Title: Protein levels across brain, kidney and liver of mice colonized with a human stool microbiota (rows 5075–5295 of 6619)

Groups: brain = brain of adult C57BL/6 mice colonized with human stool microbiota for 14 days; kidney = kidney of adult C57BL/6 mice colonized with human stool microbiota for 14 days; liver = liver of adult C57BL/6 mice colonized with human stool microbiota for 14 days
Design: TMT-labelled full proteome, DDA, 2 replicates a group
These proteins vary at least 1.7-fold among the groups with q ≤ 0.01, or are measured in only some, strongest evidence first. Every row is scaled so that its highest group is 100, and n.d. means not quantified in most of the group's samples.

gene_name	brain	kidney	liver
Met	48	100	80
Bcr	100	49	54
Rsl1d1	48	70	100
Rcc1l	48	81	100
Naca	48	77	100
Ern1	49	89	100
Znf706	48	100	81
Ppp2r1b	49	100	88
Gfra1	100	44	63
Noc4l	48	65	100
Man1b1	100	49	55
Hbp1	48	88	100
Ydjc	100	46	44
Snx12	100	65	48
Ptpn11	100	50	49
Flrt3	100	51	47
Rasa1	100	49	54
Fahd1	42	100	57
Cd82	100	45	54
Znf365	100	60	48
Mpz	100	27	36
Pdzd11	49	100	56
Depdc5	100	49	50
Spin1	100	52	49
Tgfbr2	48	100	66
H2bc3	100	83	49
Col12a1	49	100	49
Asb13	100	65	48
Ptcd3	49	100	88
Srd5a3	46	100	70
Tpcn1	49	100	54
Ctnnal1	51	100	49
Scel	48	100	76
Acsl3	100	48	61
Rnf185	48	72	100
B3GNT2	49	100	87
Garem2	100	42	56
Trappc6b	100	69	48
Ggt6	48	69	100
Pfdn6	100	64	48
Cd163	54	45	100
Tmed7	48	100	87
Eif4g3	100	79	49
Hdac6	64	100	48
Q9CWB7	47	100	57
Reep4	48	86	100
Cfap298	100	49	52
Cln5	48	75	100
Sec31a	48	70	100
Ighmbp2	100	48	66
Tamalin	100	54	49
Arl10	100	78	49
Clcn2	100	48	72
Lyrm9	100	57	45
Mrpl9	49	90	100
Agfg1	100	64	49
Cd5l	48	100	93
Mical1	100	51	49
Arfgap2	51	49	100
Imp3	48	72	100
Tbc1d8b	49	83	100
Srp14	49	89	100
Il1rapl2	100	49	67
Kif16b	49	100	54
Stub1	100	59	49
Vps53	100	60	49
Sik1	44	87	100
Polr1a	49	75	100
Nlrp6	48	63	100
Ranbp1	100	48	48
Hspe1	49	98	100
Hsdl2	49	99	100
Grb10	100	49	32
Hmgn2	100	96	49
Camsap3	100	73	49
Crocc	98	100	49
Kif21b	100	48	46
Slc25a29	100	64	45
S100a16	100	49	52
Mrps7	49	100	86
Hmgcll1	100	49	93
Dok3	49	75	100
Pld4	49	56	100
Casp9	49	93	100
Cdc123	49	75	100
Ppm1l	100	49	60
Necap2	52	100	49
Chrd	46	100	95
Szrd1	49	70	100
Mapkapk3	49	100	65
Micall1	100	60	49
Nipsnap1	46	62	100
Fam171a1	100	51	49
Apoo	89	100	49
Ppif	49	100	84
Nthl1	49	55	100
Tbcb	100	61	49
Dusp3	100	49	55
Eif2s2	49	69	100
Nr2c2	100	59	49
Mrpl30	49	100	90
B9d1	100	95	50
Q80WR5	50	98	100
Slc31a1	47	86	100
Snx10	100	49	69
Arrb1	100	52	50
Esrp1	53	100	42
Pitpnb	48	66	100
Rbm15b	100	50	52
Ikbip	49	100	53
Pigh	58	100	49
Ehd1	53	100	49
Tctn2	100	50	52
Qki	100	50	51
Prss23	50	100	48
Unc119b	49	100	67
Pla2g6	57	49	100
Vps51	100	70	49
Fgfr3	100	53	50
Tsr1	49	71	100
Smim26	40	100	50
Ppp2r3a	49	100	67
Paxip1	50	100	51
Fam219b	100	45	64
Hgsnat	50	98	100
Vta1	100	56	49
Tbcel	49	61	100
Tbl3	49	86	100
Immp2l	49	59	100
Mrpl52	49	100	91
Fis1	73	100	49
Mybbp1a	49	73	100
Soat1	70	100	45
Vasp	51	100	50
Kcnj13	100	49	57
Xpc	49	100	88
B1ARW8	49	62	100
Arhgap25	100	50	54
Csnk1g2	100	50	50
Tnpo2	100	49	62
Ripk3	49	75	100
Pfkfb4	85	100	49
Actr1a	100	55	50
Ube2n	100	53	50
Pcdh10	100	49	60
Serpinb2	49	64	100
Mrpl55	50	100	95
Enc1	100	87	43
Csnk1d	100	50	50
Nhlrc1	67	49	100
Oxld1	50	89	100
Naga	50	90	100
Metap1d	47	93	100
Fech	49	72	100
Mrpl46	49	100	86
Ptcd2	49	81	100
Slc25a46	100	58	49
Snx4	89	100	50
Fam234a	50	100	97
Mrps28	50	100	90
Tmed6	42	30	100
N4bp2	49	63	100
Haus2	100	49	53
Clip1	100	56	50
Arhgap33	100	47	54
Cma1	42	100	52
Actc1	57	100	50
Kif1c	49	79	100
Celsr1	49	69	100
Ctnna3	100	47	53
Rab43	48	61	100
Cebpz	49	69	100
Acd	46	100	65
Itga2b	50	94	100
Serinc1	100	53	50
Tmem70	49	100	67
Nop2	49	65	100
Spats2l	99	100	50
Frmpd4	100	50	53
Igf2r	49	100	62
Plcg1	100	49	75
C7	49	100	72
Arpp19	100	60	49
Pla2g4a	53	100	50
Mrpl28	50	100	94
Zc3h6	100	49	61
Trip4	49	61	100
Gosr1	49	64	100
Mapre1	100	70	49
Amfr	49	77	100
Ddn	100	83	50
Fgd5	49	100	74
Fmnl3	64	100	49
Slc25a39	50	100	85
Pacs2	100	53	47
Alg2	100	50	54
Q8BGK9	100	49	69
Dok1	50	91	100
Opa1	100	77	49
Nucb1	50	100	87
Ciao2a	50	100	91
B4galnt4	100	50	42
Ide	49	77	100
Pigu	100	53	50
Tec	49	76	100
Nfib	50	55	100
Borcs5	100	50	55
Inpp4b	100	55	50
Pex5	47	50	100
Syt16	100	48	41
Septin10	54	48	100
Lipt1	49	65	100
Gatad2a	50	100	89
Cyp2s1	63	100	50
Tenm3	100	50	63
Phykpl	50	91	100
Mrps34	50	100	88
Gripap1	100	52	50
Amz2	100	52	50
Adcyap1r1	100	50	54
Pinx1	49	59	100